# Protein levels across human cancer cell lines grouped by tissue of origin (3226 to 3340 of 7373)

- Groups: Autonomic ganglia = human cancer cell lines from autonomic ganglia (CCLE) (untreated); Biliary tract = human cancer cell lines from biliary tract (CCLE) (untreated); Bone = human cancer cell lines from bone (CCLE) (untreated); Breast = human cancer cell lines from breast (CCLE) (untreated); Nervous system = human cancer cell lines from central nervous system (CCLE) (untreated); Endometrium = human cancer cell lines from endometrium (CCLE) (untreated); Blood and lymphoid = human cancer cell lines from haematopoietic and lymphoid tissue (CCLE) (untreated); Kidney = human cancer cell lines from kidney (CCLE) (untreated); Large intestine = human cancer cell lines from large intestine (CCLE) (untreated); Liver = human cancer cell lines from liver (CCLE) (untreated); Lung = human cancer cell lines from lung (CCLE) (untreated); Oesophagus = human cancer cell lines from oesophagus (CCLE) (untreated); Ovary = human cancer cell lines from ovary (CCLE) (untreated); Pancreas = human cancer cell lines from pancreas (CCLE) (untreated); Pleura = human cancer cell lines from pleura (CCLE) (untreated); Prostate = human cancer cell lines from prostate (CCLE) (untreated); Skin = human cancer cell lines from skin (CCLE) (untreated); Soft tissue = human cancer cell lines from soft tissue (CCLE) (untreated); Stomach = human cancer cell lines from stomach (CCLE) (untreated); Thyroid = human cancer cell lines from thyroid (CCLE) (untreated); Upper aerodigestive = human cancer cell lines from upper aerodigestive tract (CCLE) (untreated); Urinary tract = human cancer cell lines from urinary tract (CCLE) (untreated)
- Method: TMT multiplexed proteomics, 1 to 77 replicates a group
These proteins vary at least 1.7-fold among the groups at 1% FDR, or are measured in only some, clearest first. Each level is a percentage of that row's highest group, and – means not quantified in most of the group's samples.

gene name,description,Autonomic ganglia,Biliary tract,Bone,Breast,Nervous system,Endometrium,Blood and lymphoid,Kidney,Large intestine,Liver,Lung,Oesophagus,Ovary,Pancreas,Pleura,Prostate,Skin,Soft tissue,Stomach,Thyroid,Upper aerodigestive,Urinary tract
MTF2,Metal-response element-binding transcription factor 2,35,75,73,62,56,91,100,48,60,84,72,76,83,53,49,50,57,85,57,59,77,85
LYZ,Lysozyme C,–,–,22,31,31,30,59,–,100,43,30,30,29,35,29,30,–,28,41,45,29,31
FN3K,Fructosamine-3-kinase,76,23,41,68,45,62,23,40,83,100,54,33,48,82,84,91,69,95,71,73,24,30
CRMP1,Dihydropyrimidinase-related protein 1,43,16,100,17,54,21,33,41,27,22,30,16,24,21,30,34,31,42,29,28,13,29
TRAF3IP2,E3 ubiquitin ligase TRAF3IP2,9,–,55,–,50,53,73,58,–,–,–,–,50,–,59,33,100,34,–,15,60,–
TSPO,Translocator protein,41,39,37,46,49,31,31,61,49,25,38,30,45,51,100,36,53,27,44,71,48,43
ARRB1,Beta-arrestin-1,55,100,56,66,23,74,34,45,64,52,44,19,54,61,63,41,59,46,62,38,24,45
MLKL,Mixed lineage kinase domain-like protein,37,–,21,32,33,22,56,100,53,41,48,36,24,52,69,25,32,26,65,74,33,40
DPH5,Diphthine methyl ester synthase,41,36,78,53,46,52,75,51,41,50,54,45,46,32,68,58,55,100,46,42,36,48
FAM193B,Protein FAM193B,57,39,61,58,38,60,100,48,55,39,53,42,53,52,35,69,46,59,43,36,32,64
TOX4,TOX high mobility group box family member 4,72,33,100,53,44,76,78,40,54,56,57,64,50,68,33,86,49,53,46,29,62,63
DUSP23,Dual specificity protein phosphatase 23,54,75,35,89,46,39,61,100,76,41,71,43,45,56,38,62,80,18,76,77,40,38
CDC42EP2,Cdc42 effector protein 2,45,–,21,22,22,30,15,34,28,36,30,25,45,53,100,20,20,31,70,85,32,25
FILIP1L,Filamin A-interacting protein 1-like,21,92,30,24,69,18,26,26,29,90,32,27,55,28,100,15,19,31,29,24,22,50
S100A11,Protein S100-A11,100,52,24,80,55,52,34,92,60,37,55,52,46,82,52,61,50,42,82,90,56,74
PTRH2,"Peptidyl-tRNA hydrolase 2, mitochondrial",100,72,66,44,57,51,30,41,42,57,52,48,45,59,54,51,59,64,46,44,59,42
SULT1C2,Sulfotransferase 1C2,–,100,–,–,–,–,–,–,–,47,–,–,–,–,10,10,22,–,–,42,–,–
FSTL3,Follistatin-related protein 3,–,83,58,23,25,36,12,–,29,–,33,12,40,48,27,–,–,11,100,12,71,12
SEC16A,Protein transport protein Sec16A,55,47,66,100,55,78,88,74,87,66,63,82,62,63,59,82,55,66,94,81,75,77
KHDRBS3,"KH domain-containing, RNA-binding, signal transduction-associated protein 3",68,40,51,22,47,31,20,30,29,27,31,16,52,24,28,53,100,14,19,68,18,26
PLAA,Phospholipase A-2-activating protein,53,54,55,66,82,51,78,100,65,56,64,55,71,46,16,62,59,76,66,72,59,65
GATAD2A,Transcriptional repressor p66-alpha,82,40,100,60,43,70,85,41,62,50,52,72,62,59,38,51,61,67,55,42,77,79
TMEM245,Transmembrane protein 245,53,88,75,72,87,69,44,94,64,86,80,70,98,95,72,61,72,68,69,93,100,73
FRG1,Protein FRG1,95,55,71,56,54,69,100,49,70,50,61,65,64,53,48,43,65,49,76,46,57,61
GATD3,"Glutamine amidotransferase-like class 1 domain-containing protein 3, mitochondrial",45,48,41,43,34,39,66,30,39,31,39,33,33,44,21,100,36,32,34,26,34,34
TONSL,Tonsoku-like protein,71,60,100,66,51,86,93,64,60,64,66,96,70,56,42,68,65,58,54,37,59,61
IGF2,Insulin-like growth factor 2,100,–,6,–,4,–,4,–,–,–,–,–,–,–,4,5,–,27,–,4,6,–
IGFBP4,Insulin-like growth factor-binding protein 4,42,49,17,30,53,10,15,18,17,25,31,17,70,31,14,27,17,9,40,100,50,25
DAAM1,Disheveled-associated activator of morphogenesis 1,31,79,25,67,51,36,39,25,39,36,38,57,53,35,60,44,40,34,51,41,100,35
CHURC1-FNTB,,–,16,30,–,–,–,–,–,26,–,–,–,–,–,100,–,–,–,–,7,–,–
CHD7,Chromodomain-helicase-DNA-binding protein 7,82,75,36,63,52,70,100,44,70,87,74,81,76,69,63,55,76,55,60,49,77,70
TRIM32,E3 ubiquitin-protein ligase TRIM32,82,51,61,54,74,58,39,58,57,48,51,53,51,61,75,53,68,100,48,80,52,55
CCPG1,Cell cycle progression protein 1,32,38,32,35,100,45,25,68,34,39,45,34,38,52,63,29,49,34,40,81,47,32
KNL1,Outer kinetochore KNL1 complex subunit KNL1,53,36,90,65,53,76,100,44,64,59,62,94,59,52,27,57,58,56,56,48,64,74
G6PD,Glucose-6-phosphate 1-dehydrogenase,100,60,43,56,65,31,40,88,36,41,63,55,27,44,67,31,47,28,31,70,33,35
GSTM4,Glutathione S-transferase Mu 4,28,13,100,14,62,16,30,27,13,17,18,12,22,11,13,24,38,30,14,10,19,16
CAPN15,Calpain-15,68,–,52,61,43,61,99,73,92,61,58,64,57,59,100,59,58,62,59,67,62,58
HIP1,Huntingtin-interacting protein 1,61,82,84,67,100,75,33,59,44,73,61,84,72,73,57,47,74,62,39,58,51,74
SF3A3,Splicing factor 3A subunit 3,49,68,100,51,58,86,52,47,52,61,64,73,59,61,48,54,52,70,51,43,73,61
MAP2K6,Dual specificity mitogen-activated protein kinase kinase 6,100,–,59,17,16,36,24,32,27,32,22,18,32,14,7,31,46,24,17,22,11,10
TMEM167A,Protein kish-A,–,–,21,29,41,27,20,33,26,33,30,23,37,24,37,21,35,36,24,100,27,–
PPP3R1,"Protein phosphatase 3 regulatory subunit B, alpha",59,22,78,52,36,40,96,51,32,40,55,51,39,42,53,100,38,39,52,48,60,47
POLD1,DNA polymerase delta catalytic subunit,38,100,60,67,52,54,99,64,64,65,67,82,67,66,62,64,56,67,67,84,63,70
AK5,Adenylate kinase isoenzyme 5,18,–,9,13,23,8,7,18,13,8,10,9,11,12,33,16,13,13,16,100,12,25
SINHCAF,SIN3-HDAC complex-associated factor,67,87,70,48,26,100,73,54,88,70,70,92,92,77,44,67,53,59,64,44,72,79
SACS,Sacsin,–,35,32,32,49,29,38,75,27,33,41,25,31,32,40,33,50,45,24,100,30,23
TMED4,Transmembrane emp24 domain-containing protein 4,64,100,55,56,59,53,33,34,47,49,55,49,42,60,31,66,56,45,56,33,54,47
HDDC2,5'-deoxynucleotidase HDDC2,31,47,50,59,34,68,100,54,63,44,56,39,36,35,39,52,66,52,50,26,33,41
TPM3,,66,78,51,66,60,41,100,90,61,71,62,55,73,69,43,72,66,44,66,60,53,70
PLIN3,Perilipin-3,52,51,35,56,40,36,71,100,38,50,46,31,30,48,51,32,42,49,37,43,34,52
WIZ,Protein Wiz,96,38,100,62,39,75,72,39,51,56,54,73,60,52,35,91,49,65,53,40,60,70
ADCY5,Adenylate cyclase type 5,–,100,75,67,74,60,30,73,71,69,62,55,92,62,46,88,49,53,72,–,58,74
TGFB1I1,Transforming growth factor beta-1-induced transcript 1 protein,25,19,12,16,47,21,11,21,18,22,18,18,33,23,50,12,28,52,14,100,20,46
PPP1R2,Protein phosphatase inhibitor 2,43,31,48,52,46,53,100,60,67,42,52,53,41,52,48,65,63,40,67,45,47,49
ETHE1,"Persulfide dioxygenase ETHE1, mitochondrial",32,72,28,46,36,78,38,22,100,45,50,41,63,55,60,40,52,36,44,76,47,47
ING3,Inhibitor of growth protein 3,75,71,99,69,50,96,88,48,71,73,69,100,65,73,33,85,59,64,67,36,65,69
LTBP4,Latent-transforming growth factor beta-binding protein 4,23,38,48,14,35,44,18,11,26,16,33,23,33,29,30,26,–,31,34,100,13,21
TMEM87B,Transmembrane protein 87B,44,60,37,67,70,57,33,68,69,36,54,49,61,78,87,55,61,59,58,100,61,51
CRTC3,CREB-regulated transcription coactivator 3,52,22,62,44,37,40,100,50,56,44,43,43,34,47,34,39,46,51,57,28,38,41
CLIP2,CAP-Gly domain-containing linker protein 2,81,43,51,30,100,32,33,80,61,45,34,37,33,59,56,43,48,52,61,59,32,48
UBE2E1,Ubiquitin-conjugating enzyme E2 E1,–,31,43,55,37,64,100,38,66,49,51,44,49,50,94,72,63,60,58,53,31,50
EMC1,ER membrane protein complex subunit 1,50,74,55,75,97,62,40,58,54,66,65,62,70,61,64,62,69,71,59,100,83,69
ANKS1B,Ankyrin repeat and sterile alpha motif domain-containing protein 1B,46,47,39,–,32,40,43,27,–,40,38,37,30,27,32,–,100,29,45,37,32,37
TPR,Nucleoprotein TPR,94,59,100,56,59,93,57,49,54,66,63,78,64,65,38,64,55,60,53,53,80,71
GLT8D1,Glycosyltransferase 8 domain-containing protein 1,35,45,35,52,96,48,29,39,49,46,47,32,60,43,38,50,43,66,55,100,43,50
STK38L,Serine/threonine-protein kinase 38-like,57,98,39,51,59,46,97,53,100,64,49,52,46,47,46,49,56,55,81,60,45,50
FAR2,Fatty acyl-CoA reductase 2,–,–,–,–,–,–,–,56,100,–,–,18,–,–,–,–,–,–,–,–,46,–
AKAP8L,A-kinase anchor protein 8-like,69,68,100,69,50,73,86,47,53,62,64,73,72,59,41,77,54,56,65,39,67,64
SNRPD2,Small nuclear ribonucleoprotein Sm D2,83,47,100,62,50,71,93,52,61,63,69,65,66,63,47,66,58,65,63,41,77,73
ZDHHC18,Palmitoyltransferase ZDHHC18,–,–,76,–,–,87,35,62,48,58,–,–,66,–,–,–,54,100,–,–,–,81
TCL1A,T-cell leukemia/lymphoma protein 1A,47,90,67,82,62,64,100,73,70,78,77,99,77,87,5,46,79,61,79,68,71,84
ANP32B,Acidic leucine-rich nuclear phosphoprotein 32 family member B,38,50,80,60,49,61,100,71,77,62,65,56,64,58,76,56,53,69,63,70,47,68
BRAF,Serine/threonine-protein kinase B-raf,47,54,56,80,67,56,100,88,72,63,63,54,62,64,70,56,74,62,63,83,42,58
RPS28,Small ribosomal subunit protein eS28,65,50,69,64,60,56,100,63,71,66,68,69,65,66,55,77,68,66,66,60,62,63
RNF114,E3 ubiquitin-protein ligase RNF114,52,32,54,75,53,43,100,56,57,48,50,54,55,45,38,58,62,41,52,51,63,59
BEND3,BEN domain-containing protein 3,43,69,90,67,52,100,69,39,66,98,71,88,73,60,56,57,57,71,70,51,80,76
MB21D2,Nucleotidyltransferase MB21D2,–,30,22,34,34,20,18,48,29,21,27,36,27,27,100,26,21,36,44,60,44,38
CTU2,Cytoplasmic tRNA 2-thiolation protein 2,59,37,56,67,58,51,100,60,74,58,65,48,48,49,83,43,70,53,77,70,44,59
HMGN3,High mobility group nucleosome-binding domain-containing protein 3,64,35,76,45,39,88,100,42,44,48,57,58,60,48,19,58,44,45,48,34,88,58
FOXP1,Forkhead box protein P1,56,63,100,42,45,34,76,51,49,80,49,44,43,37,40,51,27,26,71,25,47,64
SELENOS,Selenoprotein S,61,22,50,53,80,32,38,55,57,41,47,45,42,59,25,34,60,35,63,100,74,47
SCHIP1,,100,–,9,–,38,35,12,64,–,26,–,–,33,25,80,14,–,48,14,21,24,50
DIP2C,Disco-interacting protein 2 homolog C,–,–,47,63,100,–,22,81,39,40,–,–,49,–,42,58,74,42,–,23,39,46
HBS1L,HBS1-like protein,46,42,90,71,62,51,100,66,67,59,59,59,51,47,77,59,71,70,61,68,47,51
PJA2,E3 ubiquitin-protein ligase Praja-2,92,22,78,53,94,52,95,76,53,55,61,40,51,53,100,83,84,76,64,69,40,68
VEZT,Vezatin,54,75,75,59,51,51,35,57,46,49,61,58,52,58,100,79,36,58,49,38,72,59
CTSZ,Cathepsin Z,17,100,14,38,16,69,47,55,56,57,40,51,59,88,84,46,84,13,80,83,76,39
SERINC5,Serine incorporator 5,25,52,47,60,77,47,36,41,100,62,28,61,35,52,34,81,71,42,68,40,69,52
MCMBP,Mini-chromosome maintenance complex-binding protein,46,60,51,50,47,53,100,58,55,64,63,60,61,52,55,72,59,65,51,48,50,59
LRRC20,Leucine-rich repeat-containing protein 20,60,33,55,30,22,39,53,52,48,39,46,31,31,45,64,100,28,37,40,21,28,32
GART,Trifunctional purine biosynthetic protein adenosine-3,76,55,59,62,50,44,100,64,65,55,63,46,58,51,81,55,67,76,59,74,47,59
EHD3,EH domain-containing protein 3,40,33,28,53,46,30,48,72,34,42,40,34,48,50,100,37,41,34,39,79,45,55
ROCK2,Rho-associated protein kinase 2,43,63,41,55,71,51,56,70,88,63,58,47,62,48,100,49,61,77,75,65,35,47
SLC6A15,Sodium-dependent neutral amino acid transporter B(0)AT2,48,20,47,–,–,24,21,33,–,–,–,29,–,–,6,–,100,45,–,–,–,23
JPT1,Jupiter microtubule associated homolog 1,76,23,52,55,32,45,100,62,46,36,48,48,37,39,63,49,39,51,54,25,34,45
PRKD1,Serine/threonine-protein kinase D1,17,–,71,46,75,36,38,61,38,45,46,35,44,39,100,45,70,61,34,49,44,36
YIPF3,Protein YIPF3,69,89,58,87,100,70,44,76,70,78,72,67,81,82,75,68,64,66,76,70,73,65
LIN7C,Protein lin-7 homolog C,51,82,67,72,65,96,39,70,78,65,57,100,72,72,56,77,52,63,72,55,77,66
IREB2,Iron-responsive element-binding protein 2,38,50,54,68,47,49,100,53,55,72,61,61,59,52,78,56,61,45,82,45,54,47
JPH2,Junctophilin-2,–,10,28,16,23,5,–,–,10,–,7,7,15,8,100,–,6,22,6,–,12,25
SLU7,Pre-mRNA-splicing factor SLU7,100,57,82,69,53,89,98,58,71,70,71,99,78,76,58,60,73,67,71,34,78,81
SLC4A7,Sodium bicarbonate cotransporter 3,34,100,37,39,88,71,29,47,32,50,52,60,43,47,47,46,63,59,38,69,55,57
RECK,Reversion-inducing cysteine-rich protein with Kazal motifs,42,45,51,–,50,26,36,–,–,–,–,16,–,17,71,19,–,100,9,62,–,–
PTGS1,Prostaglandin G/H synthase 1,–,39,19,28,19,24,44,36,–,–,26,51,49,36,–,22,–,18,22,19,100,28
NUDT12,NAD-capped RNA hydrolase NUDT12,100,77,51,38,37,39,21,44,44,33,35,32,44,49,21,54,40,61,48,46,32,35
MT1X,Metallothionein-1X,13,70,–,–,100,–,88,–,–,–,–,–,–,–,39,21,–,4,–,60,–,–
ZNF384,Zinc finger protein 384,100,52,75,73,45,68,98,51,67,65,68,79,76,64,45,57,65,63,72,36,74,79
ARID4B,AT-rich interactive domain-containing protein 4B,59,59,80,70,56,100,54,48,57,70,64,93,73,71,42,69,57,59,56,49,72,73
LMTK2,Serine/threonine-protein kinase LMTK2,65,88,82,65,66,49,52,67,95,65,68,86,46,100,47,61,50,43,94,34,60,59
NRCAM,Neuronal cell adhesion molecule,13,–,9,14,29,100,13,24,13,76,16,15,31,12,8,19,19,71,12,34,13,10
GINS2,DNA replication complex GINS protein PSF2,43,54,48,56,49,34,100,46,44,46,50,51,38,41,24,–,51,47,41,62,29,45
ZNF644,Zinc finger protein 644,66,45,100,48,46,73,73,41,52,63,54,81,53,55,34,62,39,67,46,33,95,51
MMP2,72 kDa type IV collagenase,98,11,81,14,100,18,16,19,15,15,16,39,13,19,36,13,31,17,12,28,33,22
SMARCB1,SWI/SNF-related matrix-associated actin-dependent regulator of chromatin subfamily B member 1,72,56,100,58,60,61,60,41,52,60,62,73,53,58,48,84,53,29,51,48,69,63
CAMK1,Calcium/calmodulin-dependent protein kinase type 1,33,62,37,18,53,42,28,56,41,45,29,18,34,24,51,100,34,19,17,52,11,20